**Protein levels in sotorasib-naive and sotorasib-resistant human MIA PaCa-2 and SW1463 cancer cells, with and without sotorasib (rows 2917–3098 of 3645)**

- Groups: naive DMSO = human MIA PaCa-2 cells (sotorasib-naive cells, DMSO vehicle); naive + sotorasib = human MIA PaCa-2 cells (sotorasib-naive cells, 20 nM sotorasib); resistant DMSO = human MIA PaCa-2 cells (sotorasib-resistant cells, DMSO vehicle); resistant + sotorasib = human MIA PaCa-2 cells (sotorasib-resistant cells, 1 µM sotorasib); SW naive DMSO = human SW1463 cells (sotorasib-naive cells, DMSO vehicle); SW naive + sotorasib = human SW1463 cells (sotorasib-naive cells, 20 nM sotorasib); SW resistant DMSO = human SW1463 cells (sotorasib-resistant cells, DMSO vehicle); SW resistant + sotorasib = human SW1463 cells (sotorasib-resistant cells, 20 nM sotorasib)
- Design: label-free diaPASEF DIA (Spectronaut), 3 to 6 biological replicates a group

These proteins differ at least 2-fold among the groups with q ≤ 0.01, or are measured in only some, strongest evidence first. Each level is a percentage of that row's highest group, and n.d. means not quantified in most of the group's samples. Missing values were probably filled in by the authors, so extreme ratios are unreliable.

Symbol,Accession,Protein,naive DMSO,naive + sotorasib,resistant DMSO,resistant + sotorasib,SW naive DMSO,SW naive + sotorasib,SW resistant DMSO,SW resistant + sotorasib
WDR7,Q9Y4E6,WD repeat-containing protein 7,58,95,57,100,51,44,43,55
AP5M1,Q9H0R1,AP-5 complex subunit mu-1,42,54,38,42,100,66,69,88
UTP20,O75691,Small subunit processome component 20 homolog,83,62,100,58,40,31,36,36
KDM5A,P29375,Lysine-specific demethylase 5A,88,54,100,57,41,42,38,41
VMA12,Q8N511,Vacuolar ATPase assembly protein VMA12,49,30,55,40,89,38,100,94
FRG1,Q14331,Protein FRG1,96,56,100,54,65,53,53,49
ARSD,P51689,Arylsulfatase D,36,56,39,69,66,100,66,74
NRIP1,P48552,Nuclear receptor-interacting protein 1,77,29,62,35,65,59,100,46
GNAI3,P08754,Guanine nucleotide-binding protein G(i) subunit alpha-3,100,68,78,67,47,51,45,49
ZFPL1,O95159,Zinc finger protein-like 1,42,46,45,54,100,69,82,88
PTPN14,Q15678,Tyrosine-protein phosphatase non-receptor type 14,67,100,97,98,34,39,35,37
MORF4L1,Q9UBU8,Mortality factor 4-like protein 1,100,65,88,58,61,47,49,45
ICAM1,P05362,Intercellular adhesion molecule 1,32,46,29,37,65,88,82,100
CERT1,Q9Y5P4,Ceramide transfer protein,40,53,39,54,100,74,92,77
SART1,O43290,U4/U6.U5 tri-snRNP-associated protein 1,100,45,99,44,44,65,37,36
GDAP1,Q8TB36,Ganglioside-induced differentiation-associated protein 1,43,56,48,63,100,81,81,98
UBE3C,Q15386,Ubiquitin-protein ligase E3C,66,100,67,99,49,34,51,50
LYPLAL1,Q5VWZ2,Lysophospholipase-like protein 1,51,92,49,100,52,60,51,56
H1-10,Q92522,Histone H1.10,83,46,78,31,50,100,56,57
PLEKHM2,Q8IWE5,Pleckstrin homology domain-containing family M member 2,56,57,51,100,40,34,37,37
HADHA,P40939,"Trifunctional enzyme subunit alpha, mitochondrial",64,67,64,100,37,46,33,42
PKMYT1,Q99640,Membrane-associated tyrosine- and threonine-specific cdc2-inhibitory kinase,87,36,100,38,47,41,46,46
NSDHL,Q15738,"Sterol-4-alpha-carboxylate 3-dehydrogenase, decarboxylating",100,80,92,100,58,47,46,52
KCTD15,Q96SI1,BTB/POZ domain-containing protein KCTD15,83,100,76,69,37,40,31,30
MEST,Q5EB52,Mesoderm-specific transcript homolog protein,34,52,33,68,100,82,91,92
ARFGAP1,Q8N6T3,ADP-ribosylation factor GTPase-activating protein 1,46,46,44,49,91,100,91,87
GNPDA2,Q8TDQ7,Glucosamine-6-phosphate deaminase 2,37,61,32,53,89,70,100,76
GTF2F1,P35269,General transcription factor IIF subunit 1,65,51,64,39,93,90,100,84
NOSIP,Q9Y314,Nitric oxide synthase-interacting protein,100,65,98,56,48,48,47,45
ANXA6,P08133,Annexin A6,29,72,30,100,31,31,30,33
ELP2,Q6IA86,Elongator complex protein 2,93,100,88,57,47,39,45,41
ELMOD2,Q8IZ81,ELMO domain-containing protein 2,43,57,41,68,89,78,74,100
PITRM1,Q5JRX3,"Presequence protease, mitochondrial",70,68,70,100,35,41,35,37
PCNP,Q8WW12,PEST proteolytic signal-containing nuclear protein,32,35,33,35,60,100,56,51
DPAGT1,Q9H3H5,UDP-N-acetylglucosamine--dolichyl-phosphate N-acetylglucosaminephosphotransferase,48,45,48,50,87,100,81,85
SLC39A10,Q9ULF5,Zinc transporter ZIP10,99,100,88,93,36,33,32,38
FRK,P42685,Tyrosine-protein kinase FRK,40,44,38,43,81,62,65,100
SLC12A9,Q9BXP2,Solute carrier family 12 member 9,41,68,45,100,34,38,41,43
GPCPD1,Q9NPB8,Glycerophosphocholine phosphodiesterase GPCPD1,40,55,40,56,94,55,100,82
PPP1R13L,Q8WUF5,RelA-associated inhibitor,50,44,50,49,80,79,100,83
ATP6V1G1,O75348,V-type proton ATPase subunit G 1,83,92,79,100,43,58,56,48
NOL6,Q9H6R4,Nucleolar protein 6,100,65,97,70,43,42,41,45
B3GLCT,Q6Y288,"Beta-1,3-glucosyltransferase",71,82,79,100,37,38,61,54
KIF18A,Q8NI77,Kinesin-like protein KIF18A,93,41,100,47,43,45,38,41
NUFIP1,Q9UHK0,FMR1-interacting protein NUFIP1,100,42,91,40,77,31,79,66
CDK5RAP2,Q96SN8,CDK5 regulatory subunit-associated protein 2,76,78,100,69,48,47,43,42
UCKL1,Q9NWZ5,Uridine-cytidine kinase-like 1,34,43,34,35,89,58,90,100
MRM3,Q9HC36,"rRNA methyltransferase 3, mitochondrial",97,74,100,81,38,36,41,43
S100A11,P31949,Protein S100-A11,44,56,100,68,29,74,65,32
UACA,Q9BZF9,Uveal autoantigen with coiled-coil domains and ankyrin repeats,84,72,100,79,42,42,42,42
STAT5B,P51692,Signal transducer and activator of transcription 5B,38,61,43,58,91,84,91,100
CCAR2,Q8N163,Cell cycle and apoptosis regulator protein 2,100,66,98,80,48,53,45,44
NUP214,P35658,Nuclear pore complex protein Nup214,88,68,100,74,50,58,54,45
SLC19A1,P41440,Reduced folate transporter,100,55,100,47,32,30,40,41
PHB2,Q99623,Prohibitin-2,100,80,89,92,44,49,41,48
CPSF4,O95639,Cleavage and polyadenylation specificity factor subunit 4,100,70,70,59,42,38,40,40
NUP35,Q8NFH5,Nucleoporin NUP35,100,60,93,62,44,39,40,43
BAG1,Q99933,BAG family molecular chaperone regulator 1,51,41,49,52,100,92,93,79
CENPH,Q9H3R5,Centromere protein H,69,34,100,29,51,31,69,58
GAK,O14976,Cyclin-G-associated kinase,49,61,46,57,90,66,94,100
SUMO3,A8MUA9,"SMT3 suppressor of mif two 3 homolog 3 (Yeast), isoform CRA_d",78,100,93,74,31,96,48,40
MCUR1,Q96AQ8,Mitochondrial calcium uniporter regulator 1,54,45,58,47,74,74,79,100
OSBPL11,Q9BXB4,Oxysterol-binding protein-related protein 11,95,100,75,92,49,42,48,51
ZNRF2,Q8NHG8,E3 ubiquitin-protein ligase ZNRF2,30,33,47,35,59,54,100,66
GCFC2,P16383,Intron Large complex component GCFC2,86,100,83,74,49,70,44,44
ARHGAP11A,Q6P4F7,Rho GTPase-activating protein 11A,100,43,97,42,49,53,55,42
ADAM17,P78536,Disintegrin and metalloproteinase domain-containing protein 17,47,50,50,100,40,55,46,42
RPS26,P62854,Small ribosomal subunit protein eS26,88,100,90,72,35,33,37,42
HNRNPH1,P31943,Heterogeneous nuclear ribonucleoprotein H,100,70,95,74,49,51,49,49
NOLC1,Q14978,Nucleolar and coiled-body phosphoprotein 1,95,48,100,42,39,42,40,36
RMDN2,Q96LZ7,Regulator of microtubule dynamics protein 2,48,51,45,46,100,59,82,88
RAB29,O14966,Ras-related protein Rab-7L1,54,56,49,100,35,34,34,42
CDKAL1,Q5VV42,Threonylcarbamoyladenosine tRNA methylthiotransferase,100,64,100,74,52,44,47,41
PDCD4,Q53EL6,Programmed cell death protein 4,33,76,31,64,54,100,49,65
SFXN1,Q9H9B4,Sideroflexin-1,96,73,94,100,41,55,43,48
NPAT,Q14207,Protein NPAT,94,56,100,62,44,64,52,40
SCLY,Q96I15,Selenocysteine lyase,38,53,33,43,77,100,90,89
PRCC,Q92733,Proline-rich protein PRCC,73,66,77,64,29,100,44,36
LRP11,Q86VZ4,Low-density lipoprotein receptor-related protein 11,41,30,40,30,48,63,54,100
TK1,P04183,"Thymidine kinase, cytosolic",100,60,85,40,28,31,35,34
EMC6,Q9BV81,ER membrane protein complex subunit 6,100,55,90,80,35,37,40,36
VAPB,O95292,Vesicle-associated membrane protein-associated protein B/C,55,48,60,62,91,100,100,96
DNMT3A,Q9Y6K1,DNA (cytosine-5)-methyltransferase 3A,52,86,54,100,34,36,35,42
SLC7A5,Q01650,Large neutral amino acids transporter small subunit 1,100,40,85,44,51,45,49,49
BCKDHB,P21953,"2-oxoisovalerate dehydrogenase subunit beta, mitochondrial",46,85,43,100,43,36,47,50
ARMT1,Q9H993,Damage-control phosphatase ARMT1,43,47,35,42,100,80,91,87
VPS28,Q9UK41,Vacuolar protein sorting-associated protein 28 homolog,48,53,39,51,72,76,100,70
BUB1B,O60566,Mitotic checkpoint serine/threonine-protein kinase BUB1 beta,81,62,100,48,38,46,49,40
VPS51,Q9UID3,Vacuolar protein sorting-associated protein 51 homolog,45,59,42,53,95,100,96,98
DIS3L2,Q8IYB7,DIS3-like exonuclease 2,47,62,42,58,92,81,100,94
NUP133,Q8WUM0,Nuclear pore complex protein Nup133,100,69,90,69,59,38,52,55
ZHX1-C8orf76/C8orf76,Q96EF9,"Zinc fingers and homeoboxes protein 1, isoform 2",44,40,42,38,72,89,100,84
BHLHA15,Q7RTS1,Class A basic helix-loop-helix protein 15,40,38,38,41,100,78,44,47
RPL35A,P18077,Large ribosomal subunit protein eL33,100,77,86,69,37,32,35,44
PTOV1,Q86YD1,Prostate tumor-overexpressed gene 1 protein,54,100,88,80,31,33,40,33
MRTFB,Q9ULH7,Myocardin-related transcription factor B,38,38,46,42,65,100,82,50
HNRNPA0,Q13151,Heterogeneous nuclear ribonucleoprotein A0,100,67,96,70,45,50,44,53
CDC42EP1,Q00587,Cdc42 effector protein 1,99,43,100,48,80,44,69,53
ERF,P50548,ETS domain-containing transcription factor ERF,59,100,58,99,31,56,38,34
SMPD2,O60906,Sphingomyelin phosphodiesterase 2,37,43,45,48,96,45,79,100
CYFIP2,E7EVJ5,Cytoplasmic FMR1-interacting protein,45,54,44,56,100,99,76,78
REXO4,Q9GZR2,RNA exonuclease 4,94,58,100,47,37,37,42,44
ANAPC2,Q9UJX6,Anaphase-promoting complex subunit 2,98,84,100,85,55,52,50,60
PACSIN1,Q9BY11,Protein kinase C and casein kinase substrate in neurons protein 1,34,63,41,100,33,38,37,35
KDM2A,Q9Y2K7,Lysine-specific demethylase 2A,100,47,92,44,47,41,41,43
ACADSB,P45954,"Short/branched chain specific acyl-CoA dehydrogenase, mitochondrial",41,70,43,100,37,54,35,39
WDTC1,Q8N5D0,WD and tetratricopeptide repeats protein 1,42,58,38,56,87,82,96,100
MDC1,Q14676,Mediator of DNA damage checkpoint protein 1,86,41,100,35,40,64,49,34
UGP2,Q16851,UTP--glucose-1-phosphate uridylyltransferase,45,58,42,54,87,100,82,87
SELENOO,Q9BVL4,"Protein adenylyltransferase SelO, mitochondrial",81,85,88,100,48,52,43,66
SPINDOC,Q9BUA3,Spindlin interactor and repressor of chromatin-binding protein,75,56,100,88,31,39,54,55
VBP1,P61758,Prefoldin subunit 3,36,42,36,33,76,100,61,56
RSPRY1,Q96DX4,RING finger and SPRY domain-containing protein 1,95,76,100,99,52,42,54,51
WDR62,O43379,WD repeat-containing protein 62,78,52,100,49,35,36,37,38
VPS50,Q96JG6,Syndetin,44,69,41,70,100,76,91,90
RUSC1,Q9BVN2,AP-4 complex accessory subunit RUSC1,100,74,93,44,36,34,48,46
ABHD12,Q8N2K0,Lysophosphatidylserine lipase ABHD12,43,56,45,100,84,77,86,88
SURF1,Q15526,Surfeit locus protein 1,39,41,37,54,73,100,77,73
TRIM36,Q9NQ86,E3 ubiquitin-protein ligase TRIM36,44,43,46,39,100,76,87,73
TARDBP,Q13148,TAR DNA-binding protein 43,98,78,100,87,49,61,50,48
ZC3HAV1L,Q96H79,Zinc finger CCCH-type antiviral protein 1-like,68,92,68,100,40,43,42,41
UEVLD,Q8IX04,Ubiquitin-conjugating enzyme E2 variant 3,41,58,41,61,100,81,81,91
NCBP3,Q53F19,Nuclear cap-binding protein subunit 3,100,74,100,83,47,59,51,43
HADHB,P55084,"Trifunctional enzyme subunit beta, mitochondrial",66,72,65,100,38,57,34,45
G3BP1,Q13283,Ras GTPase-activating protein-binding protein 1,99,88,100,65,58,54,59,46
ADGRG7,Q96K78,Adhesion G-protein coupled receptor G7,38,44,39,46,75,100,53,65
MEX3C,Q5U5Q3,RNA-binding E3 ubiquitin-protein ligase MEX3C,84,100,73,97,36,32,35,35
GRWD1,Q9BQ67,Glutamate-rich WD repeat-containing protein 1,100,68,92,57,48,54,49,50
ODF2,Q5BJF6,Outer dense fiber protein 2,73,45,100,56,38,50,43,42
TXNIP,Q9H3M7,Thioredoxin-interacting protein,41,60,39,53,74,100,68,81
SMS,P52788,Spermine synthase,85,100,80,83,55,53,40,41
FMN1,Q68DA7,Formin-1,37,67,34,70,96,100,84,89
CLDN15,P56746,Claudin-15,42,43,39,45,92,100,67,87
SLC33A1,O00400,Acetyl-coenzyme A transporter 1,49,50,47,67,95,100,91,88
ZFPM1,Q8IX07,Zinc finger protein ZFPM1,49,51,45,45,87,87,79,100
TEP1,Q99973,Telomerase protein component 1,51,64,49,66,88,87,91,100
FOSL1,P15407,Fos-related antigen 1,65,30,100,31,41,35,33,37
PQBP1,O60828,Polyglutamine-binding protein 1,83,55,100,54,39,43,43,33
RACK1,P63244,Small ribosomal subunit protein RACK1,100,87,82,64,45,51,44,54
WDR36,Q8NI36,WD repeat-containing protein 36,100,65,100,64,43,40,43,43
POLE3,Q9NRF9,DNA polymerase epsilon subunit 3,78,44,76,35,37,100,33,33
VPS37C,A5D8V6,Vacuolar protein sorting-associated protein 37C,41,38,39,37,56,92,100,69
PPAN-P2RY11,A0A0B4J1V8,HCG2039996,100,66,98,55,46,38,52,45
SNUPN,O95149,Snurportin-1,81,100,80,66,54,43,42,43
MIS18A,Q9NYP9,Protein Mis18-alpha,93,48,100,46,46,45,51,44
URB1,O60287,Nucleolar pre-ribosomal-associated protein 1,100,61,91,58,42,39,43,42
ZBED1,O96006,E3 SUMO-protein ligase ZBED1,35,49,46,54,98,100,61,74
PDXP,Q96GD0,Chronophin,50,41,45,35,77,100,64,75
PREPL,Q4J6C6,Prolyl endopeptidase-like,37,42,35,47,100,62,76,75
ACADM,P11310,"Medium-chain specific acyl-CoA dehydrogenase, mitochondrial",44,46,43,57,69,100,64,88
VPS37B,Q9H9H4,Vacuolar protein sorting-associated protein 37B,44,43,47,46,77,67,100,68
SLC47A1,Q96FL8,Multidrug and toxin extrusion protein 1,85,84,87,100,36,49,41,31
KRAS,P01116,GTPase KRas,53,47,54,46,100,86,97,90
HELZ2,Q9BYK8,3'-5' exoribonuclease HELZ2,48,87,53,100,38,41,55,65
PPP1R3D,O95685,Protein phosphatase 1 regulatory subunit 3D,35,36,42,41,64,65,100,75
TEAD4,Q15561,Transcriptional enhancer factor TEF-3,100,35,81,43,33,32,35,42
C2CD5,Q86YS7,C2 domain-containing protein 5,54,69,44,61,79,100,68,70
TMEM205,Q6UW68,Transmembrane protein 205,78,83,74,100,42,46,56,61
RUNDC1,Q96C34,RUN domain-containing protein 1,48,41,47,37,100,94,85,95
AURKA,O14965,Aurora kinase A,90,49,100,39,47,41,53,53
GTF2F2,P13984,General transcription factor IIF subunit 2,64,59,64,48,99,82,100,99
GOLGB1,Q14789,Golgin subfamily B member 1,37,41,40,51,60,100,58,48
GTF2H1,P32780,General transcription factor IIH subunit 1,98,89,100,89,54,48,50,50
HNRNPU,Q00839,Heterogeneous nuclear ribonucleoprotein U,100,83,93,90,52,56,46,52
USP40,A0A7I2YQ75,Ubiquitin specific peptidase 40,47,72,35,60,100,56,75,85
RPL31,P62899,Large ribosomal subunit protein eL31,100,78,93,69,56,40,49,52
HCCS,P53701,Holocytochrome c-type synthase,100,99,95,66,41,33,41,43
TRMT10A,Q8TBZ6,tRNA methyltransferase 10 homolog A,41,40,44,42,100,74,94,93
BCS1L,Q9Y276,Mitochondrial chaperone BCS1,100,80,95,82,35,34,35,41
HYCC1,Q9BYI3,Hyccin,77,100,88,82,42,36,44,43
RLIG1,Q8N999,RNA ligase 1,60,53,47,46,100,67,72,83
ELP3,Q9H9T3,Elongator complex protein 3,82,100,82,78,59,47,53,53
USP11,G5E9A6,Ubiquitin carboxyl-terminal hydrolase,100,86,99,84,53,49,46,46
SLC7A6,Q92536,Y+L amino acid transporter 2,100,73,90,75,47,42,49,48
TACC3,Q9Y6A5,Transforming acidic coiled-coil-containing protein 3,94,41,100,41,54,56,91,61
USP13,Q92995,Ubiquitin carboxyl-terminal hydrolase 13,83,100,85,83,63,51,51,46
KHDRBS1,Q07666,"KH domain-containing, RNA-binding, signal transduction-associated protein 1",100,94,96,84,53,56,47,53
MPHOSPH6,Q99547,M-phase phosphoprotein 6,90,52,100,47,47,49,52,38
SLC4A7,Q9Y6M7,Sodium bicarbonate cotransporter 3,100,43,91,36,58,51,67,70
ARMC8,Q8IUR7,Armadillo repeat-containing protein 8,81,91,83,100,61,47,56,57
MTFR1,Q15390,Mitochondrial fission regulator 1,65,34,73,43,84,87,100,71
DENND10,Q8TCE6,DENN domain-containing protein 10,65,100,60,97,48,47,47,52